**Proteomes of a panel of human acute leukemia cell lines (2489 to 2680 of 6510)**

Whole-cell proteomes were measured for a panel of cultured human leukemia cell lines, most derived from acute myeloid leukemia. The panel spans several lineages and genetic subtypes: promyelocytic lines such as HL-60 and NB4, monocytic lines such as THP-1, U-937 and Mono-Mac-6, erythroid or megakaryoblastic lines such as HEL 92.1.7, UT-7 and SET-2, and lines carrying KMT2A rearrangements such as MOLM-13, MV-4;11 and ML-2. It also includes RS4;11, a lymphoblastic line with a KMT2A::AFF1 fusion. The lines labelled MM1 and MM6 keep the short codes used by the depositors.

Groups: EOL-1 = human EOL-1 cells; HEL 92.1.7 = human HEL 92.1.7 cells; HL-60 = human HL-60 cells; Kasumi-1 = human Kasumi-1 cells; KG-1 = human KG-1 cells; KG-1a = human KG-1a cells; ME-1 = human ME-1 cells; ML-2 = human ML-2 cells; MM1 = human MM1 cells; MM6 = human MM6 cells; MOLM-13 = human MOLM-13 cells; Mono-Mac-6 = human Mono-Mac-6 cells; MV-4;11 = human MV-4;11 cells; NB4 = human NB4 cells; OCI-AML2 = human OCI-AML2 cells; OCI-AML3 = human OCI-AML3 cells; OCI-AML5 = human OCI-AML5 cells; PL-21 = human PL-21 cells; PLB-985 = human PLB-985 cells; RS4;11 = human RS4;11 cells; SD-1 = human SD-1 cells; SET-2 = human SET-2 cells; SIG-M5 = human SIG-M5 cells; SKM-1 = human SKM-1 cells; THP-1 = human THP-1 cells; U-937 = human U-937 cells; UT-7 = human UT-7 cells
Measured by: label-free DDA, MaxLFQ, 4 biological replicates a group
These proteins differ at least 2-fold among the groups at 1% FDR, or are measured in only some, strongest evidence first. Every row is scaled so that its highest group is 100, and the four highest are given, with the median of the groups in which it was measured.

Symbol	Protein name	Levels
THUMPD1	THUMP domain-containing protein 1	SD-1 (100), KG-1a (94), SET-2 (93), PLB-985 (83), median of 27 (51)
VTI1B	Vesicle transport through interaction with t-SNAREs homolog 1B	SET-2 (100), MM1 (84), SD-1 (79), Mono-Mac-6 (65), median of 27 (48)
USP22	Ubiquitin carboxyl-terminal hydrolase 22	RS4;11 (100), PLB-985 (77), EOL-1 (74), NB4 (73), median of 27 (49)
GAN	Gigaxonin	OCI-AML5 (100), PL-21 (98), SKM-1 (94), HEL 92.1.7 (65), median of 23 (49)
SRP9	Signal recognition particle 9 kDa protein	KG-1a (100), THP-1 (96), KG-1 (89), PLB-985 (83), median of 27 (60)
DAD1	Dolichyl-diphosphooligosaccharide--protein glycosyltransferase subunit DAD1	HL-60 (100), ME-1 (77), Kasumi-1 (74), Mono-Mac-6 (74), median of 27 (43)
S100A10	Protein S100-A10	Mono-Mac-6 (100), NB4 (82), MM1 (70), THP-1 (65), median of 17 (51)
NDC1	Nucleoporin NDC1	HL-60 (100), THP-1 (62), PLB-985 (51), UT-7 (46), median of 27 (36)
UNK	RING finger protein unkempt homolog	OCI-AML3 (100), Mono-Mac-6 (93), OCI-AML2 (85), PL-21 (84), median of 27 (66)
ERAL1	GTPase Era, mitochondrial	RS4;11 (100), Kasumi-1 (87), SD-1 (78), SKM-1 (77), median of 27 (54)
TBL3	Transducin beta-like protein 3	HL-60 (100), HEL 92.1.7 (69), SIG-M5 (67), ME-1 (67), median of 27 (55)
SPTLC1	Serine palmitoyltransferase 1	HL-60 (100), MM6 (81), Mono-Mac-6 (79), ML-2 (72), median of 27 (53)
SART3	Spliceosome associated factor 3, U4/U6 recycling protein	ML-2 (100), NB4 (99), SET-2 (79), Kasumi-1 (74), median of 27 (54)
HIGD1A	HIG1 domain family member 1A, mitochondrial	SET-2 (100), HL-60 (94), HEL 92.1.7 (55), SD-1 (55), median of 24 (38)
MRPL55	Large ribosomal subunit protein mL55	HL-60 (100), SET-2 (76), OCI-AML5 (75), KG-1 (71), median of 27 (45)
FLYWCH2	FLYWCH family member 2	KG-1a (100), NB4 (92), PL-21 (91), SIG-M5 (81), median of 27 (59)
MRPL49	Large ribosomal subunit protein mL49	HL-60 (100), SD-1 (69), PLB-985 (68), SIG-M5 (61), median of 27 (55)
UBR7	Putative E3 ubiquitin-protein ligase UBR7	KG-1a (100), ML-2 (58), PL-21 (55), Mono-Mac-6 (54), median of 27 (46)
CAMK2G	Calcium/calmodulin-dependent protein kinase type II subunit gamma	KG-1 (100), MM6 (92), Mono-Mac-6 (84), ML-2 (81), median of 27 (55)
TIMM13	Mitochondrial import inner membrane translocase subunit Tim13	Mono-Mac-6 (100), KG-1a (81), OCI-AML2 (79), MM1 (74), median of 27 (61)
COX7C	Cytochrome c oxidase subunit 7C, mitochondrial	MV-4;11 (100), HL-60 (99), MOLM-13 (97), SD-1 (90), median of 27 (49)
NOLC1	Nucleolar and coiled-body phosphoprotein 1	HEL 92.1.7 (100), ME-1 (87), PLB-985 (86), SET-2 (70), median of 27 (60)
RABEP2	Rab GTPase-binding effector protein 2	MM1 (100), SD-1 (94), MV-4;11 (93), Mono-Mac-6 (86), median of 27 (52)
SMCHD1	Structural maintenance of chromosomes flexible hinge domain-containing protein 1	HL-60 (100), ML-2 (77), U-937 (66), PL-21 (61), median of 27 (45)
ERP44	Endoplasmic reticulum resident protein 44	MM1 (100), HL-60 (97), SD-1 (79), Mono-Mac-6 (77), median of 27 (53)
KIAA2013	Uncharacterized protein KIAA2013	ML-2 (100), HL-60 (93), MM6 (85), U-937 (84), median of 27 (54)
PRKAR1A	cAMP-dependent protein kinase type I-alpha regulatory subunit	SET-2 (100), HEL 92.1.7 (96), OCI-AML3 (85), MM1 (74), median of 27 (50)
TMEM70	Transmembrane protein 70, mitochondrial	HL-60 (100), KG-1 (88), MOLM-13 (68), EOL-1 (64), median of 27 (43)
HSPBP1	Hsp70-binding protein 1	U-937 (100), SET-2 (73), EOL-1 (73), MV-4;11 (67), median of 27 (51)
NT5C2	Cytosolic purine 5'-nucleotidase	Kasumi-1 (100), U-937 (84), EOL-1 (77), NB4 (75), median of 27 (56)
NDUFB11	NADH dehydrogenase [ubiquinone] 1 beta subcomplex subunit 11, mitochondrial	HL-60 (100), OCI-AML2 (64), SIG-M5 (57), Mono-Mac-6 (55), median of 27 (40)
FADS1	Acyl-CoA (8-3)-desaturase	HL-60 (100), SET-2 (95), MV-4;11 (75), HEL 92.1.7 (72), median of 27 (46)
PSD4	PH and SEC7 domain-containing protein 4	SIG-M5 (100), OCI-AML2 (98), SD-1 (98), U-937 (93), median of 26 (65)
CDC37L1	Hsp90 co-chaperone Cdc37-like 1	UT-7 (100), HEL 92.1.7 (43), NB4 (32), EOL-1 (22), median of 24 (14)
RAB11FIP1	Rab11 family-interacting protein 1	EOL-1 (100), SKM-1 (92), MOLM-13 (80), MM1 (72), median of 26 (49)
MRPS31	Small ribosomal subunit protein mS31	HL-60 (100), PLB-985 (63), ME-1 (63), KG-1 (56), median of 27 (43)
ATP5PO	ATP synthase peripheral stalk subunit OSCP, mitochondrial	HL-60 (100), Kasumi-1 (72), THP-1 (68), SIG-M5 (65), median of 27 (46)
ABHD10	Palmitoyl-protein thioesterase ABHD10, mitochondrial	SET-2 (100), Kasumi-1 (96), ME-1 (95), HL-60 (94), median of 27 (65)
SMC3	Structural maintenance of chromosomes protein 3	Kasumi-1 (100), NB4 (93), THP-1 (86), RS4;11 (83), median of 27 (67)
SMYD5	Protein-lysine N-trimethyltransferase SMYD5	UT-7 (100), KG-1 (77), SET-2 (73), PLB-985 (71), median of 27 (49)
DPY30	Protein dpy-30 homolog	HEL 92.1.7 (100), SET-2 (84), EOL-1 (64), NB4 (63), median of 27 (45)
RHOG	Rho-related GTP-binding protein RhoG	OCI-AML5 (100), HL-60 (87), UT-7 (86), SKM-1 (78), median of 27 (66)
XPO4	Exportin-4	MOLM-13 (100), HL-60 (98), PL-21 (89), HEL 92.1.7 (80), median of 27 (59)
SRFBP1	Serum response factor-binding protein 1	PLB-985 (100), SKM-1 (77), SIG-M5 (69), OCI-AML3 (66), median of 27 (53)
CC2D1A	Coiled-coil and C2 domain-containing protein 1A	UT-7 (100), MV-4;11 (96), OCI-AML5 (96), SD-1 (74), median of 27 (55)
CCDC134	Coiled-coil domain-containing protein 134	HL-60 (100), ME-1 (54), THP-1 (53), NB4 (48), median of 27 (36)
SLC39A14	Metal cation symporter ZIP14	OCI-AML5 (100), SIG-M5 (81), HL-60 (78), SKM-1 (74), median of 22 (50)
SNX3	Sorting nexin-3	THP-1 (100), UT-7 (83), PL-21 (70), Mono-Mac-6 (70), median of 27 (52)
PIGS	GPI-anchor transamidase component PIGS	HL-60 (100), ME-1 (95), THP-1 (92), MM1 (77), median of 27 (51)
SARS2	Serine--tRNA ligase, mitochondrial	HL-60 (100), HEL 92.1.7 (99), UT-7 (97), MV-4;11 (85), median of 27 (53)
FBXL12	F-box/LRR-repeat protein 12	NB4 (100), UT-7 (51), THP-1 (48), HEL 92.1.7 (45), median of 26 (26)
PRPSAP1	Phosphoribosyl pyrophosphate synthase-associated protein 1	KG-1 (100), Kasumi-1 (98), KG-1a (92), Mono-Mac-6 (91), median of 27 (53)
CEPT1	Choline/ethanolaminephosphotransferase 1	HL-60 (100), MOLM-13 (51), ML-2 (51), ME-1 (44), median of 26 (34)
GBP2	Guanylate-binding protein 2	KG-1a (100), EOL-1 (57), KG-1 (31), NB4 (30), median of 11 (26)
TBRG4	FAST kinase domain-containing protein 4	HL-60 (100), SET-2 (93), SKM-1 (71), PLB-985 (71), median of 27 (59)
FLNC	Filamin-C	KG-1 (100), NB4 (31), ME-1 (8), PLB-985 (4), median of 8 (4)
EMC2	ER membrane protein complex subunit 2	HL-60 (100), ML-2 (60), PL-21 (54), SD-1 (52), median of 27 (41)
CGREF1	Cell growth regulator with EF hand domain protein 1	ME-1 (100), OCI-AML2 (86), MM1 (75), OCI-AML5 (57), median of 20 (34)
TPT1	Translationally-controlled tumor protein	KG-1a (100), THP-1 (98), PL-21 (95), U-937 (83), median of 27 (48)
BUB1	Mitotic checkpoint serine/threonine-protein kinase BUB1	HEL 92.1.7 (100), MM6 (98), THP-1 (73), U-937 (69), median of 27 (41)
GLRX3	Glutaredoxin-3	SET-2 (100), NB4 (96), UT-7 (86), SKM-1 (82), median of 27 (61)
RAB11B	Ras-related protein Rab-11B	NB4 (100), MM1 (100), ME-1 (99), EOL-1 (99), median of 27 (47)
RPP25L	Ribonuclease P protein subunit p25-like protein	NB4 (100), RS4;11 (94), KG-1 (82), KG-1a (68), median of 25 (39)
BAZ1B	Tyrosine-protein kinase BAZ1B	RS4;11 (100), NB4 (74), U-937 (63), KG-1 (60), median of 27 (43)
DNAJC9	DnaJ homolog subfamily C member 9	KG-1a (100), SET-2 (95), UT-7 (86), HEL 92.1.7 (69), median of 27 (43)
SETDB1	Histone-lysine N-methyltransferase SETDB1	OCI-AML3 (100), THP-1 (83), OCI-AML5 (67), SET-2 (62), median of 27 (45)
TPP2	Tripeptidyl-peptidase 2	PL-21 (100), Mono-Mac-6 (69), MM6 (66), U-937 (65), median of 27 (39)
PSMA2	Proteasome subunit alpha type-2	SD-1 (100), SET-2 (90), HEL 92.1.7 (86), PL-21 (84), median of 27 (69)
AP2A2	AP-2 complex subunit alpha-2	ME-1 (100), RS4;11 (93), MM6 (83), Mono-Mac-6 (80), median of 27 (60)
PTCD1	Pentatricopeptide repeat-containing protein 1, mitochondrial	SIG-M5 (100), HL-60 (93), MOLM-13 (81), HEL 92.1.7 (81), median of 27 (60)
CERS2	Ceramide synthase 2	HL-60 (100), UT-7 (76), PLB-985 (72), HEL 92.1.7 (70), median of 27 (44)
UQCC6	Ubiquinol-cytochrome c reductase complex assembly factor 6	NB4 (100), RS4;11 (79), SET-2 (57), HEL 92.1.7 (57), median of 24 (34)
FMNL2	Formin-like protein 2	RS4;11 (100), HL-60 (26), HEL 92.1.7 (25), OCI-AML2 (24), median of 19 (20)
RPS6KB1	Ribosomal protein S6 kinase beta-1	Kasumi-1 (100), OCI-AML3 (96), HL-60 (71), ME-1 (62), median of 27 (46)
HSP90AB4P	Putative heat shock protein HSP 90-beta 4	MM1 (100), RS4;11 (94), SKM-1 (74), EOL-1 (68), median of 23 (30)
SLIRP	SRA stem-loop-interacting RNA-binding protein, mitochondrial	HL-60 (100), SIG-M5 (68), NB4 (61), ME-1 (61), median of 27 (48)
PIP4K2C	Phosphatidylinositol 5-phosphate 4-kinase type-2 gamma	UT-7 (100), ML-2 (87), SD-1 (72), HEL 92.1.7 (70), median of 26 (43)
SMC2	Structural maintenance of chromosomes protein 2	ML-2 (100), RS4;11 (92), OCI-AML2 (92), HEL 92.1.7 (85), median of 27 (68)
MCTS1	Malignant T-cell-amplified sequence 1	NB4 (100), UT-7 (99), RS4;11 (98), EOL-1 (94), median of 27 (73)
SNF8	Vacuolar-sorting protein SNF8	ML-2 (100), OCI-AML2 (79), SET-2 (72), Kasumi-1 (70), median of 27 (53)
EXOC1	Exocyst complex component 1	Kasumi-1 (100), HL-60 (71), MM6 (67), ME-1 (65), median of 27 (47)
MIOS	GATOR2 complex protein MIOS	SD-1 (100), PL-21 (93), EOL-1 (85), U-937 (76), median of 27 (55)
GINS3	DNA replication complex GINS protein PSF3	RS4;11 (100), PL-21 (79), KG-1a (64), SD-1 (61), median of 27 (43)
CEBPA	CCAAT/enhancer-binding protein alpha	THP-1 (100), MM1 (93), SKM-1 (90), MM6 (87), median of 19 (45)
LZIC	Protein LZIC	SET-2 (100), KG-1a (89), HEL 92.1.7 (89), Mono-Mac-6 (82), median of 27 (48)
GNAS	Guanine nucleotide-binding protein G(s) subunit alpha isoforms short	ME-1 (100), NB4 (90), RS4;11 (85), ML-2 (82), median of 27 (42)
SCYL1	N-terminal kinase-like protein	KG-1a (100), ME-1 (57), SET-2 (47), SD-1 (46), median of 27 (38)
ACSL3	Fatty acid CoA ligase Acsl3	SET-2 (100), HL-60 (100), THP-1 (99), HEL 92.1.7 (99), median of 27 (54)
DNAJA1	DnaJ homolog subfamily A member 1	NB4 (100), RS4;11 (68), THP-1 (61), HL-60 (58), median of 27 (46)
VPS37A	Vacuolar protein sorting-associated protein 37A	MOLM-13 (100), SKM-1 (82), EOL-1 (71), ME-1 (71), median of 27 (51)
UCHL5	Ubiquitin carboxyl-terminal hydrolase	HEL 92.1.7 (100), KG-1 (94), SKM-1 (86), MM6 (82), median of 27 (57)
OGFR	Opioid growth factor receptor	OCI-AML3 (100), PL-21 (79), OCI-AML5 (74), THP-1 (72), median of 27 (51)
REPIN1	DNA-binding protein REPIN1	RS4;11 (100), MM6 (92), PLB-985 (91), UT-7 (77), median of 27 (52)
ARFGEF1	Brefeldin A-inhibited guanine nucleotide-exchange protein 1	KG-1 (100), MOLM-13 (69), MM1 (65), OCI-AML3 (59), median of 27 (44)
SMS	Spermine synthase	U-937 (100), SET-2 (92), ME-1 (83), PL-21 (71), median of 27 (52)
ECPAS	Proteasome adapter and scaffold protein ECM29	EOL-1 (100), KG-1 (91), Kasumi-1 (84), HL-60 (84), median of 27 (64)
GFI1	Zinc finger protein Gfi-1	Kasumi-1 (100), ME-1 (85), PLB-985 (71), THP-1 (69), median of 24 (43)
TRMT5	tRNA (guanine(37)-N(1))-methyltransferase	HL-60 (100), ME-1 (80), SET-2 (75), KG-1a (75), median of 27 (54)
SPCS1	Signal peptidase complex subunit 1	HL-60 (100), Mono-Mac-6 (86), NB4 (78), PLB-985 (76), median of 24 (49)
SYAP1	Synapse-associated protein 1	SET-2 (100), SD-1 (92), MM6 (68), UT-7 (66), median of 27 (46)
TMED9	Transmembrane emp24 domain-containing protein 9	HL-60 (100), ME-1 (82), ML-2 (79), MM1 (72), median of 27 (41)
MDN1	Midasin	HL-60 (100), THP-1 (80), KG-1 (71), OCI-AML2 (69), median of 27 (49)
NENF	Neudesin	KG-1 (100), U-937 (100), OCI-AML2 (99), Kasumi-1 (94), median of 27 (54)
ZC3H4	Zinc finger CCCH domain-containing protein 4	KG-1a (100), NB4 (85), MV-4;11 (81), OCI-AML2 (78), median of 27 (66)
UNG	Uracil-DNA glycosylase	NB4 (100), HL-60 (84), KG-1a (69), PLB-985 (64), median of 23 (35)
POLD3	DNA polymerase delta subunit 3	KG-1a (100), OCI-AML2 (92), Mono-Mac-6 (80), MM1 (78), median of 27 (59)
ACO2	Aconitate hydratase, mitochondrial	HL-60 (100), SD-1 (64), MM1 (62), SET-2 (59), median of 27 (47)
DCAF1	DDB1- and CUL4-associated factor 1	SD-1 (100), NB4 (85), KG-1 (84), KG-1a (75), median of 27 (52)
INIP	SOSS complex subunit C	SD-1 (100), Mono-Mac-6 (59), PLB-985 (58), SKM-1 (57), median of 27 (40)
NSMCE3	Non-structural maintenance of chromosomes element 3 homolog	RS4;11 (100), SD-1 (92), KG-1a (56), KG-1 (56), median of 26 (43)
DRAP1	Dr1-associated corepressor	KG-1a (100), SET-2 (96), UT-7 (91), KG-1 (75), median of 27 (50)
MTHFD2	Bifunctional methylenetetrahydrofolate dehydrogenase/cyclohydrolase, mitochondrial	HL-60 (100), SIG-M5 (81), HEL 92.1.7 (80), SET-2 (75), median of 27 (44)
GCC2	GRIP and coiled-coil domain-containing protein 2	THP-1 (100), SD-1 (77), UT-7 (77), MOLM-13 (71), median of 27 (42)
RAP2B	Ras-related protein Rap-2b	SET-2 (100), HL-60 (88), SD-1 (77), ME-1 (73), median of 27 (41)
TRABD	TraB domain-containing protein	HL-60 (100), MM1 (96), OCI-AML5 (86), RS4;11 (81), median of 27 (59)
IPO5	Importin-5	PL-21 (100), U-937 (69), HEL 92.1.7 (63), RS4;11 (60), median of 27 (43)
AHCYL1	S-adenosylhomocysteine hydrolase-like protein 1	Kasumi-1 (100), SET-2 (96), KG-1 (88), UT-7 (88), median of 27 (48)
NDUFS7	NADH dehydrogenase [ubiquinone] iron-sulfur protein 7, mitochondrial	HL-60 (100), MOLM-13 (76), MV-4;11 (68), SIG-M5 (66), median of 27 (40)
NSUN4	5-cytosine rRNA methyltransferase NSUN4	HL-60 (100), SET-2 (88), SD-1 (81), Kasumi-1 (66), median of 27 (45)
WAC	WW domain-containing adapter protein with coiled-coil	UT-7 (100), HEL 92.1.7 (93), OCI-AML3 (90), THP-1 (86), median of 27 (67)
EPDR1	Mammalian ependymin-related protein 1	HL-60 (100), U-937 (99), KG-1a (85), NB4 (76), median of 17 (47)
ABCF2	ATP-binding cassette sub-family F member 2	OCI-AML5 (100), SD-1 (99), KG-1 (97), SIG-M5 (91), median of 27 (73)
KRAS	GTPase KRas	NB4 (100), PL-21 (66), MOLM-13 (55), ML-2 (51), median of 27 (38)
GTPBP1	GTP-binding protein 1	SET-2 (100), KG-1a (64), KG-1 (64), HL-60 (64), median of 27 (48)
UBE2K	Ubiquitin-conjugating enzyme E2 K	NB4 (100), EOL-1 (99), PL-21 (85), MM6 (75), median of 27 (59)
SEC16A	Protein transport protein Sec16A	OCI-AML3 (100), ML-2 (92), OCI-AML2 (80), Mono-Mac-6 (66), median of 27 (52)
BOLA2	BolA-like protein 2	SKM-1 (100), UT-7 (95), PL-21 (94), U-937 (92), median of 27 (61)
IDE	Insulin-degrading enzyme	MM6 (100), SET-2 (98), Mono-Mac-6 (96), UT-7 (90), median of 27 (63)
CDC42	Cell division control protein 42 homolog	PL-21 (100), MM1 (93), SD-1 (92), ME-1 (85), median of 27 (64)
ATP6V1F	V-type proton ATPase subunit F	Mono-Mac-6 (100), MM1 (100), MM6 (77), ME-1 (62), median of 27 (42)
AURKA	Aurora kinase A	UT-7 (100), THP-1 (98), PL-21 (97), PLB-985 (96), median of 27 (70)
MTMR9	Myotubularin-related protein 9	MOLM-13 (100), EOL-1 (87), MV-4;11 (73), THP-1 (71), median of 23 (43)
DCTD	Deoxycytidylate deaminase	HEL 92.1.7 (100), OCI-AML3 (91), PL-21 (90), SET-2 (89), median of 27 (53)
COMMD5	COMM domain-containing protein 5	SKM-1 (100), U-937 (88), MOLM-13 (86), MM1 (84), median of 27 (59)
CTDP1	RNA polymerase II subunit A C-terminal domain phosphatase	EOL-1 (100), HL-60 (99), MM1 (92), OCI-AML5 (84), median of 27 (59)
EFR3A	Protein EFR3 homolog A	ML-2 (100), KG-1a (83), Kasumi-1 (72), EOL-1 (71), median of 27 (51)
LANCL1	Glutathione S-transferase LANCL1	HL-60 (100), SET-2 (83), KG-1a (83), EOL-1 (80), median of 27 (49)
PRDX5	Peroxiredoxin-5, mitochondrial	ME-1 (100), SD-1 (85), MM1 (84), SKM-1 (83), median of 27 (47)
CHCHD4	Mitochondrial intermembrane space import and assembly protein 40	HEL 92.1.7 (100), U-937 (63), SIG-M5 (61), OCI-AML2 (58), median of 27 (44)
YTHDF2	YTH domain-containing family protein 2	UT-7 (100), U-937 (67), Mono-Mac-6 (61), RS4;11 (60), median of 27 (49)
PHKG2	Phosphorylase b kinase gamma catalytic chain, liver/testis isoform	MM1 (100), ML-2 (78), SET-2 (62), SKM-1 (60), median of 27 (40)
DDX42	ATP-dependent RNA helicase DDX42	OCI-AML3 (100), RS4;11 (92), SIG-M5 (91), SET-2 (88), median of 27 (66)
LAMTOR4	Ragulator complex protein LAMTOR4	MM1 (100), ME-1 (84), ML-2 (77), SKM-1 (76), median of 25 (35)
PTPN9	Tyrosine-protein phosphatase non-receptor type 9	ML-2 (100), RS4;11 (59), OCI-AML2 (54), PL-21 (52), median of 27 (37)
RHOA	Transforming protein RhoA	PL-21 (100), Mono-Mac-6 (84), MM1 (76), Kasumi-1 (76), median of 27 (66)
NDUFC2/NDUFC2-KCTD14	NADH dehydrogenase [ubiquinone] 1 subunit C2	MOLM-13 (100), MV-4;11 (92), HL-60 (89), MM1 (86), median of 27 (53)
RO60	RNA-binding protein RO60	HEL 92.1.7 (100), ME-1 (80), SET-2 (67), OCI-AML3 (59), median of 27 (41)
UBE2N	Ubiquitin-conjugating enzyme E2 N	NB4 (100), SD-1 (82), ML-2 (70), SET-2 (68), median of 27 (52)
XPO7	Exportin-7	ME-1 (100), SKM-1 (99), MOLM-13 (92), SIG-M5 (90), median of 27 (67)
SYNGR1	Synaptogyrin-1	ME-1 (100), MM1 (72), MV-4;11 (50), SKM-1 (28), median of 13 (15)
RPRD1B	Regulation of nuclear pre-mRNA domain-containing protein 1B	HEL 92.1.7 (100), KG-1a (83), THP-1 (73), PL-21 (69), median of 27 (52)
MRPL9	Large ribosomal subunit protein bL9m	HL-60 (100), SD-1 (84), PLB-985 (76), SIG-M5 (74), median of 27 (49)
BOD1L1	Biorientation of chromosomes in cell division protein 1-like 1	SKM-1 (100), NB4 (98), OCI-AML3 (86), PL-21 (80), median of 27 (56)
IFT25	Intraflagellar transport protein 25 homolog	HEL 92.1.7 (100), THP-1 (97), UT-7 (76), RS4;11 (75), median of 27 (44)
THOP1	Thimet oligopeptidase	OCI-AML5 (100), MV-4;11 (97), RS4;11 (95), EOL-1 (92), median of 27 (63)
PTMA	Prothymosin alpha	OCI-AML2 (100), KG-1a (73), NB4 (69), Mono-Mac-6 (66), median of 27 (39)
CLTB	Clathrin light chain B	OCI-AML3 (100), OCI-AML2 (91), SIG-M5 (89), KG-1a (88), median of 27 (61)
CUL4B	Cullin-4B	RS4;11 (100), SET-2 (85), UT-7 (82), SD-1 (70), median of 27 (53)
TMA16	Translation machinery-associated protein 16	HEL 92.1.7 (100), RS4;11 (62), SET-2 (59), PLB-985 (59), median of 27 (43)
ARPC5	Actin-related protein 2/3 complex subunit 5	OCI-AML2 (100), Mono-Mac-6 (99), OCI-AML5 (85), MM1 (80), median of 27 (59)
NDUFS3	NADH dehydrogenase [ubiquinone] iron-sulfur protein 3, mitochondrial	HL-60 (100), MOLM-13 (66), MV-4;11 (62), SIG-M5 (55), median of 27 (43)
NUP50	Nuclear pore complex protein Nup50	PL-21 (100), PLB-985 (87), SKM-1 (77), OCI-AML5 (72), median of 27 (59)
SMPD4	Sphingomyelin phosphodiesterase 4	HL-60 (100), NB4 (58), ML-2 (57), Kasumi-1 (56), median of 27 (46)
AARSD1	Alanyl-tRNA editing protein Aarsd1	KG-1 (100), PLB-985 (89), HL-60 (87), KG-1a (82), median of 27 (54)
POLD2	DNA polymerase delta subunit 2	HL-60 (100), ML-2 (85), PLB-985 (78), KG-1a (76), median of 27 (59)
NCOR1	Nuclear receptor corepressor 1	OCI-AML2 (100), RS4;11 (95), OCI-AML5 (88), PL-21 (83), median of 27 (63)
ESF1	ESF1 homolog	UT-7 (100), PL-21 (86), PLB-985 (84), HEL 92.1.7 (77), median of 27 (58)
OTULIN	Ubiquitin thioesterase otulin	SD-1 (100), PL-21 (89), SKM-1 (81), OCI-AML3 (80), median of 27 (44)
PEX19/DCAF8	Peroxisomal biogenesis factor 19	OCI-AML3 (100), PL-21 (99), SIG-M5 (85), MM6 (80), median of 27 (51)
PRMT3	Protein arginine N-methyltransferase 3	RS4;11 (100), U-937 (88), KG-1 (83), UT-7 (82), median of 27 (65)
MORF4L2	Mortality factor 4-like protein 2	U-937 (100), SIG-M5 (68), OCI-AML2 (64), PL-21 (63), median of 27 (42)
NIT1	Deaminated glutathione amidase	HEL 92.1.7 (100), THP-1 (98), RS4;11 (97), OCI-AML3 (85), median of 26 (50)
ACAD9	Complex I assembly factor ACAD9, mitochondrial	THP-1 (100), PL-21 (76), ML-2 (69), PLB-985 (69), median of 27 (54)
TIMM10B	Mitochondrial import inner membrane translocase subunit Tim10 B	SD-1 (100), MM6 (71), SKM-1 (68), MM1 (66), median of 26 (44)
SKA1	SKA complex subunit 1	HEL 92.1.7 (100), HL-60 (61), RS4;11 (59), KG-1 (57), median of 26 (38)
KIT	Mast/stem cell growth factor receptor Kit	Kasumi-1 (100), ME-1 (91), UT-7 (72), SET-2 (46), median of 13 (29)
CUL4A	Cullin-4A	PL-21 (100), Mono-Mac-6 (96), U-937 (91), SIG-M5 (83), median of 27 (51)
MRPS18B	Small ribosomal subunit protein mS40	HL-60 (100), SIG-M5 (65), PLB-985 (62), ML-2 (54), median of 27 (47)
FARSB	Phenylalanine--tRNA ligase beta subunit	HEL 92.1.7 (100), KG-1 (85), KG-1a (79), HL-60 (77), median of 27 (53)
S100A12	Protein S100-A12	Mono-Mac-6 (100), MM6 (89), SKM-1 (47), PLB-985 (15), median of 5 (47)
UQCRC2	Cytochrome b-c1 complex subunit 2, mitochondrial	HL-60 (100), MOLM-13 (68), ML-2 (66), OCI-AML5 (62), median of 27 (48)
CARNMT1	Carnosine N-methyltransferase	RS4;11 (100), Mono-Mac-6 (85), PLB-985 (69), MM6 (69), median of 26 (50)
DDX54	ATP-dependent RNA helicase DDX54	PLB-985 (100), KG-1 (92), Kasumi-1 (81), SIG-M5 (81), median of 27 (50)
FNTB	Protein farnesyltransferase subunit beta	MM6 (100), UT-7 (85), KG-1a (78), EOL-1 (74), median of 27 (59)
LRRC57	Leucine-rich repeat-containing protein 57	HEL 92.1.7 (100), MM1 (84), SKM-1 (77), Mono-Mac-6 (72), median of 27 (54)
DTYMK	Thymidylate kinase	MM6 (100), MM1 (96), HEL 92.1.7 (95), THP-1 (95), median of 27 (71)
KYAT3	Kynurenine--oxoglutarate transaminase 3	OCI-AML5 (100), Mono-Mac-6 (98), OCI-AML3 (96), MM6 (91), median of 27 (63)
FBP1	Fructose-1,6-bisphosphatase 1	OCI-AML3 (100), MM1 (72), MV-4;11 (67), OCI-AML2 (42), median of 16 (23)
KDM1A	Lysine-specific histone demethylase 1A	HEL 92.1.7 (100), THP-1 (94), UT-7 (87), SET-2 (85), median of 27 (66)
MRPL3	Large ribosomal subunit protein uL3m	HL-60 (100), PLB-985 (65), ME-1 (60), EOL-1 (54), median of 27 (45)
TFAP4	Transcription factor AP-4	PLB-985 (100), U-937 (92), RS4;11 (87), ML-2 (87), median of 27 (52)
CYC1	Cytochrome c1, heme protein, mitochondrial	MOLM-13 (100), HL-60 (92), OCI-AML2 (91), MV-4;11 (81), median of 27 (48)